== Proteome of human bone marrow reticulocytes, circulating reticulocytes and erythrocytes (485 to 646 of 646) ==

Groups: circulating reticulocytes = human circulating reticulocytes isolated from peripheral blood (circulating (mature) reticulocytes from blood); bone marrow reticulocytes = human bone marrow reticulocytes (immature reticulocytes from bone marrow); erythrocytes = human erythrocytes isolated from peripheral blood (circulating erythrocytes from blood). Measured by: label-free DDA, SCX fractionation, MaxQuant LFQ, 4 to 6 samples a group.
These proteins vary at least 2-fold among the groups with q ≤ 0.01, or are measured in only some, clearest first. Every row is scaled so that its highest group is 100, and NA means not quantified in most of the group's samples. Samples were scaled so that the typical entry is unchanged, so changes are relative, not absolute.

Endoplasmic reticulum resident protein 29 (ERP29): circulating reticulocytes = 44, bone marrow reticulocytes = 100, erythrocytes = NA; Peptidyl-prolyl cis-trans isomerase A (PPIA): circulating reticulocytes = 100, bone marrow reticulocytes = 46, erythrocytes = 70; 26S proteasome regulatory subunit 4 (PSMC1): circulating reticulocytes = 100, bone marrow reticulocytes = 47, erythrocytes = 91; Guanine nucleotide exchange factor for Rab-3A (RAB3IL1): circulating reticulocytes = 53, bone marrow reticulocytes = 100, erythrocytes = NA; Importin subunit alpha-7 (KPNA6/KPNA5): circulating reticulocytes = 74, bone marrow reticulocytes = 100, erythrocytes = 44; ATP-dependent 6-phosphofructokinase, liver type (PFKL): circulating reticulocytes = 100, bone marrow reticulocytes = 48, erythrocytes = 74; Small ribosomal subunit protein uS19 (RPS15): circulating reticulocytes = 41, bone marrow reticulocytes = 100, erythrocytes = NA; Dynamin-2 (DNM2): circulating reticulocytes = 100, bone marrow reticulocytes = 88, erythrocytes = 49; Radixin (RDX): circulating reticulocytes = 68, bone marrow reticulocytes = 50, erythrocytes = 100; Small ribosomal subunit protein uS17 (RPS11): circulating reticulocytes = 43, bone marrow reticulocytes = 100, erythrocytes = NA.
Rho-related GTP-binding protein RhoG (RHOG): circulating reticulocytes = 46, bone marrow reticulocytes = 100, erythrocytes = NA; Staphylococcal nuclease domain-containing protein 1 (SND1): circulating reticulocytes = 49, bone marrow reticulocytes = 100, erythrocytes = NA; SERPINE1 mRNA-binding protein 1 (SERBP1): circulating reticulocytes = 49, bone marrow reticulocytes = 100, erythrocytes = NA; Lysine--tRNA ligase (KARS1): circulating reticulocytes = 54, bone marrow reticulocytes = 100, erythrocytes = NA; Eukaryotic translation initiation factor 3 subunit L (EIF3L): circulating reticulocytes = 55, bone marrow reticulocytes = 100, erythrocytes = NA; Intraflagellar transport protein 25 homolog (IFT25): circulating reticulocytes = 48, bone marrow reticulocytes = 100, erythrocytes = NA; Serine-threonine kinase receptor-associated protein (STRAP): circulating reticulocytes = 56, bone marrow reticulocytes = 100, erythrocytes = NA; UBX domain-containing protein 6 (UBXN6): circulating reticulocytes = 54, bone marrow reticulocytes = 100, erythrocytes = NA; Nuclear migration protein nudC (NUDC): circulating reticulocytes = 53, bone marrow reticulocytes = 100, erythrocytes = NA; Uridine 5'-monophosphate synthase (UMPS): circulating reticulocytes = 53, bone marrow reticulocytes = 100, erythrocytes = NA.
Acylphosphatase-1 (ACYP1): circulating reticulocytes = 47, bone marrow reticulocytes = NA, erythrocytes = 100; Small ribosomal subunit protein eS28 (RPS28): circulating reticulocytes = 64, bone marrow reticulocytes = 100, erythrocytes = NA; Tubulin-specific chaperone D (TBCD): circulating reticulocytes = 100, bone marrow reticulocytes = 62, erythrocytes = NA; Poly(rC)-binding protein 2 (PCBP2): circulating reticulocytes = 61, bone marrow reticulocytes = 100, erythrocytes = NA; Eukaryotic translation initiation factor 3 subunit E (EIF3E): circulating reticulocytes = 66, bone marrow reticulocytes = 100, erythrocytes = NA; Eukaryotic translation initiation factor 3 subunit G (EIF3G): circulating reticulocytes = 62, bone marrow reticulocytes = 100, erythrocytes = NA; Coatomer subunit beta (COPB1): circulating reticulocytes = 63, bone marrow reticulocytes = 100, erythrocytes = NA; Syntenin-1 (SDCBP): circulating reticulocytes = 63, bone marrow reticulocytes = 100, erythrocytes = NA; Eukaryotic translation initiation factor 3 subunit H (EIF3H): circulating reticulocytes = 74, bone marrow reticulocytes = 100, erythrocytes = NA; Reticulon-4 (RTN4): circulating reticulocytes = 62, bone marrow reticulocytes = 100, erythrocytes = NA.
Large ribosomal subunit protein eL30 (RPL30): circulating reticulocytes = 66, bone marrow reticulocytes = 100, erythrocytes = NA; Small ribosomal subunit protein eS27 (RPS27): circulating reticulocytes = 69, bone marrow reticulocytes = 100, erythrocytes = NA; Septin-7 (SEPTIN7): circulating reticulocytes = 71, bone marrow reticulocytes = 100, erythrocytes = NA; E3 ubiquitin-protein ligase TRIM58 (TRIM58): circulating reticulocytes = 100, bone marrow reticulocytes = 78, erythrocytes = NA; RNA-binding protein RO60 (RO60): circulating reticulocytes = 100, bone marrow reticulocytes = 80, erythrocytes = NA; Transcription factor BTF3 homolog 4 (BTF3L4): circulating reticulocytes = 79, bone marrow reticulocytes = 100, erythrocytes = NA; Large ribosomal subunit protein P1 (RPLP1): circulating reticulocytes = 68, bone marrow reticulocytes = 100, erythrocytes = NA; _partial: circulating reticulocytes = 74, bone marrow reticulocytes = NA, erythrocytes = 100; Aldo-keto reductase family 1 member C3 (AKR1C3): circulating reticulocytes = 80, bone marrow reticulocytes = 100, erythrocytes = NA; Large ribosomal subunit protein uL11 (RPL12): circulating reticulocytes = 89, bone marrow reticulocytes = 100, erythrocytes = NA.
Coiled-coil domain-containing protein 124 (CCDC124): circulating reticulocytes = 84, bone marrow reticulocytes = 100, erythrocytes = NA; Small ribosomal subunit protein eS21 (RPS21): circulating reticulocytes = 88, bone marrow reticulocytes = 100, erythrocytes = NA; Leucine-rich repeat-containing protein 47 (LRRC47): circulating reticulocytes = 89, bone marrow reticulocytes = 100, erythrocytes = NA; Vacuolar protein sorting-associated protein 29 (VPS29): circulating reticulocytes = 100, bone marrow reticulocytes = 88, erythrocytes = NA; BSD domain-containing protein 1 (BSDC1): circulating reticulocytes = 93, bone marrow reticulocytes = 100, erythrocytes = NA; Septin-2 (SEPTIN2): circulating reticulocytes = 97, bone marrow reticulocytes = 100, erythrocytes = NA; Glutaredoxin-related protein 5, mitochondrial (GLRX5): circulating reticulocytes = NA, bone marrow reticulocytes = 100, erythrocytes = NA; Cytochrome c oxidase subunit 7A2, mitochondrial (COX7A2): circulating reticulocytes = NA, bone marrow reticulocytes = 100, erythrocytes = NA; Large ribosomal subunit protein uL15 (RPL27A): circulating reticulocytes = NA, bone marrow reticulocytes = 100, erythrocytes = NA; Tubulin gamma-2 chain (TUBG2/TUBG1): circulating reticulocytes = NA, bone marrow reticulocytes = 100, erythrocytes = NA.
Small ribosomal subunit protein eS26 (RPS26/RPS26P11): circulating reticulocytes = NA, bone marrow reticulocytes = 100, erythrocytes = NA; Protein NATD1 (NATD1): circulating reticulocytes = NA, bone marrow reticulocytes = 100, erythrocytes = NA; ADP/ATP translocase 2 (SLC25A5): circulating reticulocytes = NA, bone marrow reticulocytes = 100, erythrocytes = NA; Deoxyuridine 5'-triphosphate nucleotidohydrolase, mitochondrial (DUT): circulating reticulocytes = NA, bone marrow reticulocytes = 100, erythrocytes = NA; Dihydrolipoyllysine-residue succinyltransferase component of 2-oxoglutarate dehydrogenase complex, mitochondrial (DLST): circulating reticulocytes = NA, bone marrow reticulocytes = 100, erythrocytes = NA; Small ribosomal subunit protein uS12 (RPS23): circulating reticulocytes = NA, bone marrow reticulocytes = 100, erythrocytes = NA; Large ribosomal subunit protein uL29 (RPL35): circulating reticulocytes = NA, bone marrow reticulocytes = 100, erythrocytes = NA; RNA-binding protein 38 (RBM38/RBM24): circulating reticulocytes = NA, bone marrow reticulocytes = 100, erythrocytes = NA; ATP synthase peripheral stalk subunit F6, mitochondrial (ATP5PF): circulating reticulocytes = NA, bone marrow reticulocytes = 100, erythrocytes = NA; Mitochondrial fission 1 protein (FIS1): circulating reticulocytes = NA, bone marrow reticulocytes = 100, erythrocytes = NA.
Protein NipSnap homolog 3A (NIPSNAP3A): circulating reticulocytes = NA, bone marrow reticulocytes = 100, erythrocytes = NA; Regulator of cell cycle RGCC (RGCC): circulating reticulocytes = NA, bone marrow reticulocytes = 100, erythrocytes = NA; ADP-ribosylation factor-like protein 4A (ARL4A): circulating reticulocytes = NA, bone marrow reticulocytes = 100, erythrocytes = NA; Small ribosomal subunit protein eS25 (RPS25): circulating reticulocytes = NA, bone marrow reticulocytes = 100, erythrocytes = NA; Cytochrome c oxidase subunit 2 (MT-CO2): circulating reticulocytes = NA, bone marrow reticulocytes = 100, erythrocytes = NA; Large ribosomal subunit protein eL27 (RPL27): circulating reticulocytes = NA, bone marrow reticulocytes = 100, erythrocytes = NA; Large ribosomal subunit protein eL24 (RPL24): circulating reticulocytes = NA, bone marrow reticulocytes = 100, erythrocytes = NA; Cytochrome c (CYCS): circulating reticulocytes = NA, bone marrow reticulocytes = 100, erythrocytes = NA; Large ribosomal subunit protein eL19 (RPL19): circulating reticulocytes = NA, bone marrow reticulocytes = 100, erythrocytes = NA; Cytochrome c oxidase subunit 5A, mitochondrial (COX5A): circulating reticulocytes = NA, bone marrow reticulocytes = 100, erythrocytes = NA.
Protein S100-A8 (S100A8): circulating reticulocytes = NA, bone marrow reticulocytes = 100, erythrocytes = NA; Large ribosomal subunit protein eL14 (RPL14): circulating reticulocytes = NA, bone marrow reticulocytes = 100, erythrocytes = NA; Small ribosomal subunit protein uS15 (RPS13): circulating reticulocytes = NA, bone marrow reticulocytes = 100, erythrocytes = NA; Small ribosomal subunit protein eS24 (RPS24): circulating reticulocytes = NA, bone marrow reticulocytes = 100, erythrocytes = NA; Cytochrome c oxidase subunit 5B, mitochondrial (COX5B): circulating reticulocytes = NA, bone marrow reticulocytes = 100, erythrocytes = NA; Ferritin light chain (FTL): circulating reticulocytes = NA, bone marrow reticulocytes = 100, erythrocytes = NA; Inorganic pyrophosphatase 2, mitochondrial (PPA2): circulating reticulocytes = NA, bone marrow reticulocytes = 100, erythrocytes = NA; Aspartate aminotransferase, mitochondrial (GOT2): circulating reticulocytes = NA, bone marrow reticulocytes = 100, erythrocytes = NA; Cytochrome b-c1 complex subunit 1, mitochondrial (UQCRC1): circulating reticulocytes = NA, bone marrow reticulocytes = 100, erythrocytes = NA; Dihydrolipoyl dehydrogenase, mitochondrial (DLD): circulating reticulocytes = NA, bone marrow reticulocytes = 100, erythrocytes = NA.
2,4-dienoyl-CoA reductase [(3E)-enoyl-CoA-producing], mitochondrial (DECR1): circulating reticulocytes = NA, bone marrow reticulocytes = 100, erythrocytes = NA; Regulator of microtubule dynamics protein 3 (RMDN3): circulating reticulocytes = NA, bone marrow reticulocytes = 100, erythrocytes = NA; Mitochondrial proton/calcium exchanger protein (LETM1): circulating reticulocytes = NA, bone marrow reticulocytes = 100, erythrocytes = NA; Amino acid transporter heavy chain SLC3A2 (SLC3A2): circulating reticulocytes = NA, bone marrow reticulocytes = 100, erythrocytes = NA; Non-selective voltage-gated ion channel VDAC1 (VDAC1): circulating reticulocytes = NA, bone marrow reticulocytes = 100, erythrocytes = NA; Prohibitin-2 (PHB2): circulating reticulocytes = NA, bone marrow reticulocytes = 100, erythrocytes = NA; 3-hydroxyacyl-CoA dehydrogenase type-2 (HSD17B10): circulating reticulocytes = NA, bone marrow reticulocytes = 100, erythrocytes = NA; Sulfide:quinone oxidoreductase, mitochondrial (SQOR): circulating reticulocytes = NA, bone marrow reticulocytes = 100, erythrocytes = NA; Short-chain specific acyl-CoA dehydrogenase, mitochondrial (ACADS): circulating reticulocytes = NA, bone marrow reticulocytes = 100, erythrocytes = NA; Elongation factor Tu, mitochondrial (TUFM): circulating reticulocytes = NA, bone marrow reticulocytes = 100, erythrocytes = NA.
Large ribosomal subunit protein eL15 (RPL15): circulating reticulocytes = NA, bone marrow reticulocytes = 100, erythrocytes = NA; Cathepsin D (CTSD): circulating reticulocytes = NA, bone marrow reticulocytes = 100, erythrocytes = NA; Probable ATP-dependent RNA helicase DDX6 (DDX6): circulating reticulocytes = NA, bone marrow reticulocytes = 100, erythrocytes = NA; Small ribosomal subunit protein uS4 (RPS9): circulating reticulocytes = NA, bone marrow reticulocytes = 100, erythrocytes = NA; Hydroxyacyl-coenzyme A dehydrogenase, mitochondrial (HADH): circulating reticulocytes = NA, bone marrow reticulocytes = 100, erythrocytes = NA; 5-aminolevulinate synthase, erythroid-specific, mitochondrial (ALAS2): circulating reticulocytes = NA, bone marrow reticulocytes = 100, erythrocytes = NA; Electron transfer flavoprotein subunit alpha, mitochondrial (ETFA): circulating reticulocytes = NA, bone marrow reticulocytes = 100, erythrocytes = NA; Metalloreductase STEAP3 (STEAP3): circulating reticulocytes = NA, bone marrow reticulocytes = 100, erythrocytes = NA; Peptidyl-prolyl cis-trans isomerase FKBP8 (FKBP8): circulating reticulocytes = NA, bone marrow reticulocytes = 100, erythrocytes = NA; Serine hydroxymethyltransferase, mitochondrial (SHMT2): circulating reticulocytes = NA, bone marrow reticulocytes = 100, erythrocytes = NA.
Apoptosis-inducing factor 1, mitochondrial (AIFM1): circulating reticulocytes = NA, bone marrow reticulocytes = 100, erythrocytes = NA; KN motif and ankyrin repeat domain-containing protein 2 (KANK2): circulating reticulocytes = NA, bone marrow reticulocytes = 100, erythrocytes = NA; Dynamin-like GTPase OPA1, mitochondrial (OPA1): circulating reticulocytes = NA, bone marrow reticulocytes = 100, erythrocytes = NA; Prohibitin 1 (PHB1): circulating reticulocytes = NA, bone marrow reticulocytes = 100, erythrocytes = NA; Citrate synthase, mitochondrial (CS): circulating reticulocytes = NA, bone marrow reticulocytes = 100, erythrocytes = NA; Eukaryotic translation initiation factor 2-alpha kinase 1 (EIF2AK1): circulating reticulocytes = NA, bone marrow reticulocytes = 100, erythrocytes = NA; 3-ketoacyl-CoA thiolase, mitochondrial (ACAA2): circulating reticulocytes = NA, bone marrow reticulocytes = 100, erythrocytes = NA; Peroxisomal multifunctional enzyme type 2 (HSD17B4): circulating reticulocytes = NA, bone marrow reticulocytes = 100, erythrocytes = NA; Electron transfer flavoprotein subunit beta (ETFB): circulating reticulocytes = NA, bone marrow reticulocytes = 100, erythrocytes = NA; Large ribosomal subunit protein eL8 (RPL7A): circulating reticulocytes = NA, bone marrow reticulocytes = 100, erythrocytes = NA.
Acetyl-coenzyme A synthetase 2-like, mitochondrial (ACSS1): circulating reticulocytes = NA, bone marrow reticulocytes = 100, erythrocytes = NA; Polyadenylate-binding protein 4 (PABPC4): circulating reticulocytes = NA, bone marrow reticulocytes = 100, erythrocytes = NA; Heat shock protein 75 kDa, mitochondrial (TRAP1): circulating reticulocytes = NA, bone marrow reticulocytes = 100, erythrocytes = NA; Lon protease homolog, mitochondrial (LONP1): circulating reticulocytes = NA, bone marrow reticulocytes = 100, erythrocytes = NA; Kinesin-like protein KIF15 (KIF15): circulating reticulocytes = NA, bone marrow reticulocytes = 100, erythrocytes = NA; NADH-ubiquinone oxidoreductase 75 kDa subunit, mitochondrial (NDUFS1): circulating reticulocytes = NA, bone marrow reticulocytes = 100, erythrocytes = NA; Trifunctional enzyme subunit beta, mitochondrial (HADHB): circulating reticulocytes = NA, bone marrow reticulocytes = 100, erythrocytes = NA; ADP/ATP translocase 3 (SLC25A6/SLC25A4): circulating reticulocytes = NA, bone marrow reticulocytes = 100, erythrocytes = NA; DnaJ homolog subfamily A member 1 (DNAJA1): circulating reticulocytes = NA, bone marrow reticulocytes = 100, erythrocytes = NA; Pyruvate dehydrogenase E1 component subunit alpha, somatic form, mitochondrial (PDHA1): circulating reticulocytes = NA, bone marrow reticulocytes = 100, erythrocytes = NA.
Sodium/potassium-transporting ATPase subunit alpha-1 (ATP1A1): circulating reticulocytes = NA, bone marrow reticulocytes = 100, erythrocytes = NA; Large ribosomal subunit protein eL21 (RPL21): circulating reticulocytes = NA, bone marrow reticulocytes = 100, erythrocytes = NA; Cyclin-dependent kinase 1 (CDK1): circulating reticulocytes = NA, bone marrow reticulocytes = 100, erythrocytes = NA; Leucine-rich PPR motif-containing protein, mitochondrial (LRPPRC): circulating reticulocytes = NA, bone marrow reticulocytes = 100, erythrocytes = NA; NAD(P) transhydrogenase, mitochondrial (NNT): circulating reticulocytes = NA, bone marrow reticulocytes = 100, erythrocytes = NA; Histone H2B type 1-L (H2BC13/H2BC14/H2BC15/…): circulating reticulocytes = NA, bone marrow reticulocytes = 100, erythrocytes = NA; Large ribosomal subunit protein uL16 (RPL10): circulating reticulocytes = NA, bone marrow reticulocytes = 100, erythrocytes = NA; Cytochrome c oxidase subunit 4 isoform 1, mitochondrial (COX4I1): circulating reticulocytes = NA, bone marrow reticulocytes = 100, erythrocytes = NA; Protein disulfide-isomerase A6 (PDIA6): circulating reticulocytes = NA, bone marrow reticulocytes = 100, erythrocytes = NA; Large ribosomal subunit protein eL31 (RPL31): circulating reticulocytes = NA, bone marrow reticulocytes = 100, erythrocytes = NA.
Solute carrier family 25 member 3 (SLC25A3): circulating reticulocytes = NA, bone marrow reticulocytes = 100, erythrocytes = NA; Large ribosomal subunit protein eL13 (RPL13): circulating reticulocytes = NA, bone marrow reticulocytes = 100, erythrocytes = NA; Complement component 1 Q subcomponent-binding protein, mitochondrial (C1QBP): circulating reticulocytes = NA, bone marrow reticulocytes = 100, erythrocytes = NA; ATP synthase F(1) complex subunit gamma, mitochondrial (ATP5F1C): circulating reticulocytes = NA, bone marrow reticulocytes = 100, erythrocytes = NA; Platelet glycoprotein 4 (CD36): circulating reticulocytes = NA, bone marrow reticulocytes = 100, erythrocytes = NA; ATP synthase peripheral stalk subunit OSCP, mitochondrial (ATP5PO): circulating reticulocytes = NA, bone marrow reticulocytes = 100, erythrocytes = NA; Protein S100-A9 (S100A9): circulating reticulocytes = NA, bone marrow reticulocytes = 100, erythrocytes = NA; Superoxide dismutase [Mn], mitochondrial (SOD2): circulating reticulocytes = NA, bone marrow reticulocytes = 100, erythrocytes = NA; Probable serine carboxypeptidase CPVL (CPVL): circulating reticulocytes = NA, bone marrow reticulocytes = 100, erythrocytes = NA; Pyruvate dehydrogenase E1 component subunit beta, mitochondrial (PDHB): circulating reticulocytes = NA, bone marrow reticulocytes = 100, erythrocytes = NA.
Vacuolar protein sorting-associated protein 26A (VPS26A): circulating reticulocytes = NA, bone marrow reticulocytes = 100, erythrocytes = NA; Enoyl-CoA delta isomerase 1, mitochondrial (ECI1): circulating reticulocytes = NA, bone marrow reticulocytes = 100, erythrocytes = NA; Mitoferrin-1 (SLC25A37): circulating reticulocytes = NA, bone marrow reticulocytes = 100, erythrocytes = NA; Large ribosomal subunit protein eL28 (RPL28): circulating reticulocytes = NA, bone marrow reticulocytes = 100, erythrocytes = NA; Developmentally-regulated GTP-binding protein 1 (DRG1): circulating reticulocytes = NA, bone marrow reticulocytes = 100, erythrocytes = NA; Non-selective voltage-gated ion channel VDAC2 (VDAC2): circulating reticulocytes = NA, bone marrow reticulocytes = 100, erythrocytes = NA; Delta(3,5)-Delta(2,4)-dienoyl-CoA isomerase, mitochondrial (ECH1): circulating reticulocytes = NA, bone marrow reticulocytes = 100, erythrocytes = NA; ATP synthase peripheral stalk subunit d, mitochondrial (ATP5PD): circulating reticulocytes = NA, bone marrow reticulocytes = 100, erythrocytes = NA; Protoporphyrinogen oxidase (PPOX): circulating reticulocytes = NA, bone marrow reticulocytes = 100, erythrocytes = NA; ATP synthase peripheral stalk subunit b, mitochondrial (ATP5PB): circulating reticulocytes = NA, bone marrow reticulocytes = 100, erythrocytes = NA.
Cytochrome b-c1 complex subunit Rieske, mitochondrial (UQCRFS1/UQCRFS1P1): circulating reticulocytes = NA, bone marrow reticulocytes = 100, erythrocytes = NA; Stomatin-like protein 2, mitochondrial (STOML2): circulating reticulocytes = NA, bone marrow reticulocytes = 100, erythrocytes = NA; NADH dehydrogenase [ubiquinone] iron-sulfur protein 3, mitochondrial (NDUFS3): circulating reticulocytes = NA, bone marrow reticulocytes = 100, erythrocytes = NA; Medium-chain specific acyl-CoA dehydrogenase, mitochondrial (ACADM): circulating reticulocytes = NA, bone marrow reticulocytes = 100, erythrocytes = NA; Trafficking kinesin-binding protein 2 (TRAK2): circulating reticulocytes = NA, bone marrow reticulocytes = 100, erythrocytes = NA; 2-oxoglutarate dehydrogenase complex component E1 (OGDH): circulating reticulocytes = NA, bone marrow reticulocytes = 100, erythrocytes = NA; Very long-chain specific acyl-CoA dehydrogenase, mitochondrial (ACADVL): circulating reticulocytes = NA, bone marrow reticulocytes = 100, erythrocytes = NA; Large ribosomal subunit protein uL2 (RPL8): circulating reticulocytes = NA, bone marrow reticulocytes = 100, erythrocytes = NA; Large ribosomal subunit protein uL18 (RPL5): circulating reticulocytes = NA, bone marrow reticulocytes = 100, erythrocytes = NA; Autophagy-related protein 2 homolog A (ATG2A): circulating reticulocytes = NA, bone marrow reticulocytes = 100, erythrocytes = NA.
Sideroflexin-1 (SFXN1): circulating reticulocytes = NA, bone marrow reticulocytes = 100, erythrocytes = NA; ATP synthase F(0) complex subunit f, mitochondrial (ATP5MF): circulating reticulocytes = NA, bone marrow reticulocytes = 100, erythrocytes = NA.